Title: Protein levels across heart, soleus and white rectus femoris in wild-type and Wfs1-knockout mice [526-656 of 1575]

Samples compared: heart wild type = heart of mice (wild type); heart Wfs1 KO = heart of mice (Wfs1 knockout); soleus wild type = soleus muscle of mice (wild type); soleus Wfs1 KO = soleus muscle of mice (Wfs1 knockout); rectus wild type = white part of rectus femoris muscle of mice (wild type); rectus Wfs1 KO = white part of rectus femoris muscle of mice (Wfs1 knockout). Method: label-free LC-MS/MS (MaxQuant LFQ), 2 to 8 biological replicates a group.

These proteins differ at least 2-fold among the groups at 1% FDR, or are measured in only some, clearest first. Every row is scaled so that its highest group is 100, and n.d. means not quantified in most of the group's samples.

- Usp14 Ubiquitin carboxyl-terminal hydrolase 14: heart wild type = 27, heart Wfs1 KO = 30, soleus wild type = 55, soleus Wfs1 KO = 60, rectus wild type = 100, rectus Wfs1 KO = 65
- Rps28 Small ribosomal subunit protein eS28: heart wild type = 90, heart Wfs1 KO = 100, soleus wild type = 20, soleus Wfs1 KO = 15, rectus wild type = 25, rectus Wfs1 KO = 10
- Tomm40 Mitochondrial import receptor subunit TOM40 homolog: heart wild type = 97, heart Wfs1 KO = 100, soleus wild type = 9, soleus Wfs1 KO = 10, rectus wild type = n.d., rectus Wfs1 KO = n.d.
- Calr Calreticulin: heart wild type = 25, heart Wfs1 KO = 25, soleus wild type = 27, soleus Wfs1 KO = 57, rectus wild type = 73, rectus Wfs1 KO = 100
- Mapre2 Microtubule-associated protein RP/EB family member 2: heart wild type = 100, heart Wfs1 KO = 96, soleus wild type = 47, soleus Wfs1 KO = 17, rectus wild type = 37, rectus Wfs1 KO = 20
- Maip1 m-AAA protease-interacting protein 1, mitochondrial: heart wild type = 86, heart Wfs1 KO = 100, soleus wild type = 13, soleus Wfs1 KO = 12, rectus wild type = 20, rectus Wfs1 KO = 24
- Ddx1 ATP-dependent RNA helicase DDX1: heart wild type = 100, heart Wfs1 KO = 65, soleus wild type = 28, soleus Wfs1 KO = 22, rectus wild type = 20, rectus Wfs1 KO = 12
- Rpl12 Large ribosomal subunit protein uL11: heart wild type = 100, heart Wfs1 KO = 82, soleus wild type = 19, soleus Wfs1 KO = 16, rectus wild type = 17, rectus Wfs1 KO = 19
- Apool MICOS complex subunit Mic27: heart wild type = 100, heart Wfs1 KO = 80, soleus wild type = 31, soleus Wfs1 KO = 17, rectus wild type = 10, rectus Wfs1 KO = 12
- Rpl14 Large ribosomal subunit protein eL14: heart wild type = 100, heart Wfs1 KO = 100, soleus wild type = 17, soleus Wfs1 KO = 7, rectus wild type = 17, rectus Wfs1 KO = 15
- Ccdc134 Coiled-coil domain-containing protein 134: heart wild type = n.d., heart Wfs1 KO = n.d., soleus wild type = n.d., soleus Wfs1 KO = 9, rectus wild type = 100, rectus Wfs1 KO = 29
- Prkab2 5'-AMP-activated protein kinase subunit beta-2: heart wild type = 28, heart Wfs1 KO = 13, soleus wild type = 11, soleus Wfs1 KO = 18, rectus wild type = 100, rectus Wfs1 KO = 76
- Tbrg4 FAST kinase domain-containing protein 4: heart wild type = 81, heart Wfs1 KO = 100, soleus wild type = 10, soleus Wfs1 KO = 6, rectus wild type = 15, rectus Wfs1 KO = 8
- Ppp3r1 Calcineurin subunit B type 1: heart wild type = 23, heart Wfs1 KO = 18, soleus wild type = 25, soleus Wfs1 KO = 30, rectus wild type = 100, rectus Wfs1 KO = 73
- Gm8730: heart wild type = 100, heart Wfs1 KO = 84, soleus wild type = 26, soleus Wfs1 KO = 12, rectus wild type = 24, rectus Wfs1 KO = 21
- Atpaf2 ATP synthase mitochondrial F1 complex assembly factor 2: heart wild type = 100, heart Wfs1 KO = 83, soleus wild type = 52, soleus Wfs1 KO = 33, rectus wild type = 11, rectus Wfs1 KO = 38
- Add1 Alpha-adducin: heart wild type = 100, heart Wfs1 KO = 71, soleus wild type = 27, soleus Wfs1 KO = 33, rectus wild type = 10, rectus Wfs1 KO = 34
- Inmt Indolethylamine N-methyltransferase: heart wild type = 14, heart Wfs1 KO = 7, soleus wild type = 74, soleus Wfs1 KO = 94, rectus wild type = 38, rectus Wfs1 KO = 100
- Lamb1 Laminin subunit beta-1: heart wild type = 90, heart Wfs1 KO = 100, soleus wild type = 5, soleus Wfs1 KO = 11, rectus wild type = 7, rectus Wfs1 KO = 22
- Gpc1 Glypican-1: heart wild type = 69, heart Wfs1 KO = 60, soleus wild type = 14, soleus Wfs1 KO = 61, rectus wild type = 80, rectus Wfs1 KO = 100
- Asl Argininosuccinate lyase: heart wild type = 15, heart Wfs1 KO = 9, soleus wild type = 37, soleus Wfs1 KO = 66, rectus wild type = 33, rectus Wfs1 KO = 100
- Ube2d1 Ubiquitin-conjugating enzyme E2 D1: heart wild type = 10, heart Wfs1 KO = 9, soleus wild type = 23, soleus Wfs1 KO = 18, rectus wild type = 100, rectus Wfs1 KO = 40
- Mylk2 Myosin light chain kinase 2, skeletal/cardiac muscle: heart wild type = n.d., heart Wfs1 KO = n.d., soleus wild type = 11, soleus Wfs1 KO = 17, rectus wild type = 100, rectus Wfs1 KO = 29
- Atp5me ATP synthase F(0) complex subunit e, mitochondrial: heart wild type = 100, heart Wfs1 KO = 99, soleus wild type = 39, soleus Wfs1 KO = 32, rectus wild type = 16, rectus Wfs1 KO = 34
- Phpt1 14 kDa phosphohistidine phosphatase: heart wild type = 19, heart Wfs1 KO = 24, soleus wild type = 74, soleus Wfs1 KO = 72, rectus wild type = 100, rectus Wfs1 KO = 47
- Sypl2 Synaptophysin-like protein 2: heart wild type = n.d., heart Wfs1 KO = n.d., soleus wild type = 29, soleus Wfs1 KO = 8, rectus wild type = 100, rectus Wfs1 KO = 35
- Map4 Microtubule-associated protein: heart wild type = 32, heart Wfs1 KO = 21, soleus wild type = 60, soleus Wfs1 KO = 100, rectus wild type = 75, rectus Wfs1 KO = 65
- Nudt13 NAD(P)H pyrophosphatase NUDT13, mitochondrial: heart wild type = 100, heart Wfs1 KO = 90, soleus wild type = 68, soleus Wfs1 KO = 71, rectus wild type = 12, rectus Wfs1 KO = 66
- Slc25a10 Mitochondrial dicarboxylate carrier: heart wild type = 11, heart Wfs1 KO = 12, soleus wild type = n.d., soleus Wfs1 KO = n.d., rectus wild type = 9, rectus Wfs1 KO = 100
- Gsr Glutathione reductase, mitochondrial: heart wild type = 27, heart Wfs1 KO = 29, soleus wild type = 65, soleus Wfs1 KO = 100, rectus wild type = 85, rectus Wfs1 KO = 72
- Prkar2a cAMP-dependent protein kinase type II-alpha regulatory subunit: heart wild type = 28, heart Wfs1 KO = 27, soleus wild type = 76, soleus Wfs1 KO = 80, rectus wild type = 100, rectus Wfs1 KO = 62
- Dpp3 Dipeptidyl peptidase 3: heart wild type = 29, heart Wfs1 KO = 25, soleus wild type = 64, soleus Wfs1 KO = 100, rectus wild type = 89, rectus Wfs1 KO = 77
- Rpl37a Large ribosomal subunit protein eL43: heart wild type = 100, heart Wfs1 KO = 51, soleus wild type = 14, soleus Wfs1 KO = 11, rectus wild type = 20, rectus Wfs1 KO = 15
- Rps4x Small ribosomal subunit protein eS4: heart wild type = 100, heart Wfs1 KO = 100, soleus wild type = 27, soleus Wfs1 KO = 22, rectus wild type = 38, rectus Wfs1 KO = 22
- Stom Stomatin: heart wild type = 80, heart Wfs1 KO = 100, soleus wild type = n.d., soleus Wfs1 KO = 12, rectus wild type = n.d., rectus Wfs1 KO = 9
- Dtna Dystrobrevin alpha: heart wild type = 30, heart Wfs1 KO = 24, soleus wild type = 13, soleus Wfs1 KO = 41, rectus wild type = 99, rectus Wfs1 KO = 100
- Prps1l1 ribose-phosphate diphosphokinase: heart wild type = 12, heart Wfs1 KO = 16, soleus wild type = 36, soleus Wfs1 KO = 53, rectus wild type = 100, rectus Wfs1 KO = 36
- Smyd1 Histone-lysine N-methyltransferase Smyd1: heart wild type = 25, heart Wfs1 KO = 28, soleus wild type = 35, soleus Wfs1 KO = 48, rectus wild type = 100, rectus Wfs1 KO = 69
- Map2k1 Dual specificity mitogen-activated protein kinase kinase 1: heart wild type = 21, heart Wfs1 KO = 25, soleus wild type = 38, soleus Wfs1 KO = 35, rectus wild type = 100, rectus Wfs1 KO = 69
- Actr1a Alpha-centractin: heart wild type = 94, heart Wfs1 KO = 100, soleus wild type = 24, soleus Wfs1 KO = 25, rectus wild type = 17, rectus Wfs1 KO = 13
- Pam16 Mitochondrial import inner membrane translocase subunit TIM16: heart wild type = 100, heart Wfs1 KO = 91, soleus wild type = 40, soleus Wfs1 KO = 13, rectus wild type = 18, rectus Wfs1 KO = 19
- Usp4 Ubiquitin carboxyl-terminal hydrolase 4: heart wild type = 22, heart Wfs1 KO = 19, soleus wild type = 54, soleus Wfs1 KO = 76, rectus wild type = 100, rectus Wfs1 KO = 56
- Coq8a Atypical kinase COQ8A, mitochondrial: heart wild type = 47, heart Wfs1 KO = 38, soleus wild type = 100, soleus Wfs1 KO = 47, rectus wild type = 12, rectus Wfs1 KO = 28
- Sdhc Succinate dehydrogenase cytochrome b560 subunit, mitochondrial: heart wild type = 72, heart Wfs1 KO = 100, soleus wild type = 23, soleus Wfs1 KO = 17, rectus wild type = 14, rectus Wfs1 KO = 21
- Higd1a HIG1 domain family member 1A, mitochondrial: heart wild type = 100, heart Wfs1 KO = 69, soleus wild type = 15, soleus Wfs1 KO = 12, rectus wild type = 12, rectus Wfs1 KO = 14
- Clic4 Chloride intracellular channel protein 4: heart wild type = 95, heart Wfs1 KO = 100, soleus wild type = 49, soleus Wfs1 KO = 75, rectus wild type = 27, rectus Wfs1 KO = 51
- Pbxip1 Pre-B-cell leukemia transcription factor-interacting protein 1: heart wild type = 30, heart Wfs1 KO = 29, soleus wild type = 22, soleus Wfs1 KO = 100, rectus wild type = 78, rectus Wfs1 KO = 73
- Ube2v2 Ubiquitin-conjugating enzyme E2 variant 2: heart wild type = 26, heart Wfs1 KO = 27, soleus wild type = 58, soleus Wfs1 KO = 60, rectus wild type = 100, rectus Wfs1 KO = 62
- Bcs1l Mitochondrial chaperone BCS1: heart wild type = 100, heart Wfs1 KO = 91, soleus wild type = 43, soleus Wfs1 KO = 40, rectus wild type = 12, rectus Wfs1 KO = 39
- Plg Plasminogen: heart wild type = 100, heart Wfs1 KO = 76, soleus wild type = 11, soleus Wfs1 KO = 9, rectus wild type = 9, rectus Wfs1 KO = 16
- Ak4 Adenylate kinase 4, mitochondrial: heart wild type = 100, heart Wfs1 KO = 86, soleus wild type = n.d., soleus Wfs1 KO = n.d., rectus wild type = 5, rectus Wfs1 KO = 32
- Ak3 GTP:AMP phosphotransferase AK3, mitochondrial: heart wild type = 100, heart Wfs1 KO = 79, soleus wild type = 36, soleus Wfs1 KO = 16, rectus wild type = 31, rectus Wfs1 KO = 53
- Hagh Hydroxyacylglutathione hydrolase, mitochondrial: heart wild type = 32, heart Wfs1 KO = 28, soleus wild type = 69, soleus Wfs1 KO = 85, rectus wild type = 100, rectus Wfs1 KO = 65
- Myh3 Myosin-3: heart wild type = 83, heart Wfs1 KO = 100, soleus wild type = 12, soleus Wfs1 KO = 14, rectus wild type = 63, rectus Wfs1 KO = 22
- Mtap S-methyl-5'-thioadenosine phosphorylase: heart wild type = 71, heart Wfs1 KO = 76, soleus wild type = 14, soleus Wfs1 KO = 42, rectus wild type = 83, rectus Wfs1 KO = 100
- Tst Thiosulfate sulfurtransferase: heart wild type = 20, heart Wfs1 KO = 21, soleus wild type = 37, soleus Wfs1 KO = 48, rectus wild type = 33, rectus Wfs1 KO = 100
- Psmd4 26S proteasome non-ATPase regulatory subunit 4: heart wild type = 38, heart Wfs1 KO = 16, soleus wild type = 93, soleus Wfs1 KO = 79, rectus wild type = 100, rectus Wfs1 KO = 68
- Lta4h Leukotriene A-4 hydrolase: heart wild type = 30, heart Wfs1 KO = 26, soleus wild type = 46, soleus Wfs1 KO = 52, rectus wild type = 100, rectus Wfs1 KO = 53
- Rpl11 Large ribosomal subunit protein uL5: heart wild type = 100, heart Wfs1 KO = 74, soleus wild type = 17, soleus Wfs1 KO = 19, rectus wild type = 20, rectus Wfs1 KO = 22
- Stip1 Stress-induced-phosphoprotein 1: heart wild type = 35, heart Wfs1 KO = 30, soleus wild type = 64, soleus Wfs1 KO = 67, rectus wild type = 100, rectus Wfs1 KO = 61
- Slc25a4 ADP/ATP translocase 1: heart wild type = 98, heart Wfs1 KO = 100, soleus wild type = 54, soleus Wfs1 KO = 29, rectus wild type = 25, rectus Wfs1 KO = 36
- Afg1l AFG1-like ATPase: heart wild type = 100, heart Wfs1 KO = 86, soleus wild type = 9, soleus Wfs1 KO = n.d., rectus wild type = 8, rectus Wfs1 KO = 7
- Cald1 Caldesmon 1: heart wild type = 24, heart Wfs1 KO = 46, soleus wild type = 29, soleus Wfs1 KO = 100, rectus wild type = 7, rectus Wfs1 KO = 80
- Sdf2l1 Stromal cell-derived factor 2-like protein 1: heart wild type = n.d., heart Wfs1 KO = n.d., soleus wild type = 8, soleus Wfs1 KO = 100, rectus wild type = 10, rectus Wfs1 KO = 85
- G6pdx Glucose-6-phosphate 1-dehydrogenase X: heart wild type = 5, heart Wfs1 KO = 4, soleus wild type = 15, soleus Wfs1 KO = 22, rectus wild type = 15, rectus Wfs1 KO = 100
- Gsto1 Glutathione S-transferase omega-1: heart wild type = 67, heart Wfs1 KO = 68, soleus wild type = 83, soleus Wfs1 KO = 100, rectus wild type = 18, rectus Wfs1 KO = 19
- Ckmt2 Creatine kinase S-type, mitochondrial: heart wild type = 97, heart Wfs1 KO = 100, soleus wild type = 52, soleus Wfs1 KO = 56, rectus wild type = 13, rectus Wfs1 KO = 49
- Nudt7 Peroxisomal coenzyme A diphosphatase NUDT7: heart wild type = 61, heart Wfs1 KO = 73, soleus wild type = 100, soleus Wfs1 KO = 36, rectus wild type = 11, rectus Wfs1 KO = 26
- Rps16 Small ribosomal subunit protein uS9: heart wild type = 98, heart Wfs1 KO = 100, soleus wild type = 20, soleus Wfs1 KO = 23, rectus wild type = 40, rectus Wfs1 KO = 22
- Plec Plectin: heart wild type = 20, heart Wfs1 KO = 19, soleus wild type = 30, soleus Wfs1 KO = 59, rectus wild type = 100, rectus Wfs1 KO = 99
- Cuta Protein CutA: heart wild type = 26, heart Wfs1 KO = 26, soleus wild type = 71, soleus Wfs1 KO = 99, rectus wild type = 100, rectus Wfs1 KO = 66
- Eno2 Gamma-enolase: heart wild type = 15, heart Wfs1 KO = 20, soleus wild type = 23, soleus Wfs1 KO = 17, rectus wild type = 100, rectus Wfs1 KO = 61
- Sfn 14-3-3 protein sigma: heart wild type = 35, heart Wfs1 KO = 15, soleus wild type = 51, soleus Wfs1 KO = 80, rectus wild type = 100, rectus Wfs1 KO = 83
- Cul2 Cullin-2: heart wild type = 25, heart Wfs1 KO = 26, soleus wild type = 53, soleus Wfs1 KO = 18, rectus wild type = 100, rectus Wfs1 KO = 36
- Rpn1 Dolichyl-diphosphooligosaccharide--protein glycosyltransferase subunit 1: heart wild type = 99, heart Wfs1 KO = 100, soleus wild type = 20, soleus Wfs1 KO = 33, rectus wild type = 95, rectus Wfs1 KO = 91
- Cpt1b Carnitine O-palmitoyltransferase 1, muscle isoform: heart wild type = 94, heart Wfs1 KO = 100, soleus wild type = 43, soleus Wfs1 KO = 18, rectus wild type = 19, rectus Wfs1 KO = 24
- Cfl2 Cofilin-2: heart wild type = 31, heart Wfs1 KO = 32, soleus wild type = 82, soleus Wfs1 KO = 92, rectus wild type = 100, rectus Wfs1 KO = 72
- Dpep1 Dipeptidase 1: heart wild type = 93, heart Wfs1 KO = 100, soleus wild type = 35, soleus Wfs1 KO = 11, rectus wild type = 38, rectus Wfs1 KO = 54
- Rps24 Small ribosomal subunit protein eS24: heart wild type = 85, heart Wfs1 KO = 100, soleus wild type = 25, soleus Wfs1 KO = 13, rectus wild type = 26, rectus Wfs1 KO = 23
- Ivd Isovaleryl-CoA dehydrogenase, mitochondrial: heart wild type = 91, heart Wfs1 KO = 100, soleus wild type = 64, soleus Wfs1 KO = 71, rectus wild type = 16, rectus Wfs1 KO = 59
- Fgg Fibrinogen gamma chain: heart wild type = 100, heart Wfs1 KO = 66, soleus wild type = 40, soleus Wfs1 KO = 20, rectus wild type = 48, rectus Wfs1 KO = 21
- Pdlim5 PDZ and LIM domain protein 5: heart wild type = 73, heart Wfs1 KO = 100, soleus wild type = 12, soleus Wfs1 KO = 54, rectus wild type = 43, rectus Wfs1 KO = 84
- Ephx2 Bifunctional epoxide hydrolase 2: heart wild type = 94, heart Wfs1 KO = 100, soleus wild type = 55, soleus Wfs1 KO = 29, rectus wild type = 25, rectus Wfs1 KO = 27
- Hspa4l Heat shock 70 kDa protein 4L: heart wild type = 100, heart Wfs1 KO = 84, soleus wild type = 22, soleus Wfs1 KO = 30, rectus wild type = 19, rectus Wfs1 KO = 31
- Cavin4 Caveolae-associated protein 4: heart wild type = 100, heart Wfs1 KO = 97, soleus wild type = 22, soleus Wfs1 KO = 39, rectus wild type = 6, rectus Wfs1 KO = 19
- Capg Macrophage-capping protein: heart wild type = 67, heart Wfs1 KO = 63, soleus wild type = 70, soleus Wfs1 KO = 7, rectus wild type = 100, rectus Wfs1 KO = n.d.
- Eci2 Enoyl-CoA delta isomerase 2: heart wild type = 82, heart Wfs1 KO = 100, soleus wild type = 33, soleus Wfs1 KO = 33, rectus wild type = 10, rectus Wfs1 KO = 36
- Acat1 Acetyl-CoA acetyltransferase, mitochondrial: heart wild type = 100, heart Wfs1 KO = 88, soleus wild type = 42, soleus Wfs1 KO = 33, rectus wild type = 22, rectus Wfs1 KO = 36
- Aldoart1 Fructose-bisphosphate aldolase: heart wild type = 13, heart Wfs1 KO = 5, soleus wild type = 30, soleus Wfs1 KO = 61, rectus wild type = 100, rectus Wfs1 KO = 95
- Ide Insulin-degrading enzyme: heart wild type = 22, heart Wfs1 KO = 19, soleus wild type = 76, soleus Wfs1 KO = 100, rectus wild type = 87, rectus Wfs1 KO = 67
- Lama2 Laminin subunit alpha-2: heart wild type = 92, heart Wfs1 KO = 100, soleus wild type = 8, soleus Wfs1 KO = 15, rectus wild type = 11, rectus Wfs1 KO = 10
- Lactb2 Endoribonuclease LACTB2: heart wild type = 20, heart Wfs1 KO = 21, soleus wild type = 73, soleus Wfs1 KO = 100, rectus wild type = 90, rectus Wfs1 KO = 98
- Mydgf Myeloid-derived growth factor: heart wild type = 30, heart Wfs1 KO = 22, soleus wild type = 35, soleus Wfs1 KO = 53, rectus wild type = 100, rectus Wfs1 KO = 89
- Sult1a1 Sulfotransferase: heart wild type = 13, heart Wfs1 KO = 16, soleus wild type = 41, soleus Wfs1 KO = 52, rectus wild type = 23, rectus Wfs1 KO = 100
- Esyt2 Extended synaptotagmin-2: heart wild type = 7, heart Wfs1 KO = 8, soleus wild type = 55, soleus Wfs1 KO = 56, rectus wild type = 100, rectus Wfs1 KO = 64
- Rps15 Small ribosomal subunit protein uS19: heart wild type = 92, heart Wfs1 KO = 100, soleus wild type = 18, soleus Wfs1 KO = 16, rectus wild type = 20, rectus Wfs1 KO = 15
- Chordc1 Cysteine and histidine-rich domain-containing protein 1: heart wild type = 30, heart Wfs1 KO = 26, soleus wild type = 54, soleus Wfs1 KO = 22, rectus wild type = 100, rectus Wfs1 KO = 43
- Akr1b1 Aldo-keto reductase family 1 member B1: heart wild type = 23, heart Wfs1 KO = 24, soleus wild type = 42, soleus Wfs1 KO = 43, rectus wild type = 100, rectus Wfs1 KO = 47
- Mff Mitochondrial fission factor: heart wild type = 100, heart Wfs1 KO = 75, soleus wild type = 31, soleus Wfs1 KO = 8, rectus wild type = 36, rectus Wfs1 KO = 15
- Actr2 Actin-related protein 2: heart wild type = 66, heart Wfs1 KO = 100, soleus wild type = 18, soleus Wfs1 KO = 39, rectus wild type = 23, rectus Wfs1 KO = 53
- Ppa2 Inorganic pyrophosphatase 2, mitochondrial: heart wild type = 99, heart Wfs1 KO = 100, soleus wild type = 46, soleus Wfs1 KO = 38, rectus wild type = 28, rectus Wfs1 KO = 38
- Rdx Radixin: heart wild type = 32, heart Wfs1 KO = 33, soleus wild type = 69, soleus Wfs1 KO = 67, rectus wild type = 100, rectus Wfs1 KO = 68
- Oxsr1 Serine/threonine-protein kinase OSR1: heart wild type = 25, heart Wfs1 KO = 26, soleus wild type = 54, soleus Wfs1 KO = 45, rectus wild type = 100, rectus Wfs1 KO = 66
- Trdn Triadin: heart wild type = 61, heart Wfs1 KO = 33, soleus wild type = 13, soleus Wfs1 KO = 33, rectus wild type = 100, rectus Wfs1 KO = 82
- Fmo2 Dimethylaniline monooxygenase [N-oxide-forming] 2: heart wild type = 27, heart Wfs1 KO = 31, soleus wild type = 55, soleus Wfs1 KO = 100, rectus wild type = 7, rectus Wfs1 KO = 60
- Cyrib CYFIP-related Rac1 interactor B: heart wild type = 22, heart Wfs1 KO = 19, soleus wild type = 78, soleus Wfs1 KO = 83, rectus wild type = 100, rectus Wfs1 KO = 61
- Rps14 Small ribosomal subunit protein uS11: heart wild type = 100, heart Wfs1 KO = 96, soleus wild type = 25, soleus Wfs1 KO = 18, rectus wild type = 27, rectus Wfs1 KO = 19
- Mmut Methylmalonyl-CoA mutase, mitochondrial: heart wild type = 94, heart Wfs1 KO = 100, soleus wild type = 59, soleus Wfs1 KO = 70, rectus wild type = 25, rectus Wfs1 KO = 62
- Psmb6 Proteasome subunit beta type-6: heart wild type = 31, heart Wfs1 KO = 30, soleus wild type = 75, soleus Wfs1 KO = 100, rectus wild type = 100, rectus Wfs1 KO = 82
- Strap Serine-threonine kinase receptor-associated protein: heart wild type = 31, heart Wfs1 KO = 28, soleus wild type = 60, soleus Wfs1 KO = 71, rectus wild type = 100, rectus Wfs1 KO = 72
- Vwa8 von Willebrand factor A domain-containing protein 8: heart wild type = 100, heart Wfs1 KO = 71, soleus wild type = 40, soleus Wfs1 KO = 21, rectus wild type = 10, rectus Wfs1 KO = 27
- Msrb3 Methionine-R-sulfoxide reductase B3, mitochondrial: heart wild type = 25, heart Wfs1 KO = 25, soleus wild type = 33, soleus Wfs1 KO = 23, rectus wild type = 100, rectus Wfs1 KO = 31
- Comtd1 Catechol O-methyltransferase domain-containing protein 1: heart wild type = 100, heart Wfs1 KO = 51, soleus wild type = 21, soleus Wfs1 KO = 5, rectus wild type = 7, rectus Wfs1 KO = 26
- Cops6 COP9 signalosome complex subunit 6: heart wild type = 31, heart Wfs1 KO = 32, soleus wild type = 59, soleus Wfs1 KO = 56, rectus wild type = 100, rectus Wfs1 KO = 78
- Tmt1a Methyltransferase like 7A1: heart wild type = 25, heart Wfs1 KO = 22, soleus wild type = 70, soleus Wfs1 KO = 66, rectus wild type = 89, rectus Wfs1 KO = 100
- F13a1 Coagulation factor XIII A chain: heart wild type = 100, heart Wfs1 KO = 86, soleus wild type = 28, soleus Wfs1 KO = 11, rectus wild type = 97, rectus Wfs1 KO = 86
- Capns1 Calpain small subunit 1: heart wild type = 35, heart Wfs1 KO = 30, soleus wild type = 80, soleus Wfs1 KO = 76, rectus wild type = 100, rectus Wfs1 KO = 62
- Mrpl28 Large ribosomal subunit protein bL28m: heart wild type = 96, heart Wfs1 KO = 100, soleus wild type = 30, soleus Wfs1 KO = 23, rectus wild type = 16, rectus Wfs1 KO = 17
- Timm8a1 Mitochondrial import inner membrane translocase subunit Tim8 A: heart wild type = 100, heart Wfs1 KO = 69, soleus wild type = 34, soleus Wfs1 KO = 31, rectus wild type = n.d., rectus Wfs1 KO = 17
- Ndufb2 NADH dehydrogenase [ubiquinone] 1 beta subcomplex subunit 2, mitochondrial: heart wild type = 78, heart Wfs1 KO = 100, soleus wild type = 33, soleus Wfs1 KO = 16, rectus wild type = 19, rectus Wfs1 KO = 36
- Tpp2 Tripeptidyl-peptidase 2: heart wild type = 32, heart Wfs1 KO = 37, soleus wild type = 74, soleus Wfs1 KO = 68, rectus wild type = 100, rectus Wfs1 KO = 93
- Txndc5 Thioredoxin domain-containing protein 5: heart wild type = 13, heart Wfs1 KO = 10, soleus wild type = 17, soleus Wfs1 KO = 32, rectus wild type = 29, rectus Wfs1 KO = 100
- Kank2 KN motif and ankyrin repeat domain-containing protein 2: heart wild type = 100, heart Wfs1 KO = 89, soleus wild type = n.d., soleus Wfs1 KO = n.d., rectus wild type = 15, rectus Wfs1 KO = 27
- Bpgm Bisphosphoglycerate mutase: heart wild type = 18, heart Wfs1 KO = 23, soleus wild type = 21, soleus Wfs1 KO = 46, rectus wild type = 100, rectus Wfs1 KO = 77
- Pdcd5 Programmed cell death protein 5: heart wild type = 36, heart Wfs1 KO = 25, soleus wild type = 78, soleus Wfs1 KO = 71, rectus wild type = 100, rectus Wfs1 KO = 54
- Ttn Titin: heart wild type = 91, heart Wfs1 KO = 100, soleus wild type = 13, soleus Wfs1 KO = 18, rectus wild type = 58, rectus Wfs1 KO = 37
- Vps35 Vacuolar protein sorting-associated protein 35: heart wild type = 96, heart Wfs1 KO = 100, soleus wild type = 32, soleus Wfs1 KO = 28, rectus wild type = 21, rectus Wfs1 KO = 31
- Srl Sarcalumenin: heart wild type = 23, heart Wfs1 KO = 26, soleus wild type = 26, soleus Wfs1 KO = 21, rectus wild type = 100, rectus Wfs1 KO = 50
- Cst3 Cystatin-C: heart wild type = 20, heart Wfs1 KO = 15, soleus wild type = 19, soleus Wfs1 KO = 27, rectus wild type = 100, rectus Wfs1 KO = 65
- Fam210a Protein FAM210A: heart wild type = 100, heart Wfs1 KO = 73, soleus wild type = 45, soleus Wfs1 KO = 10, rectus wild type = 10, rectus Wfs1 KO = 18
- Mrpl22 Large ribosomal subunit protein uL22m: heart wild type = 68, heart Wfs1 KO = 100, soleus wild type = 28, soleus Wfs1 KO = 21, rectus wild type = 28, rectus Wfs1 KO = 34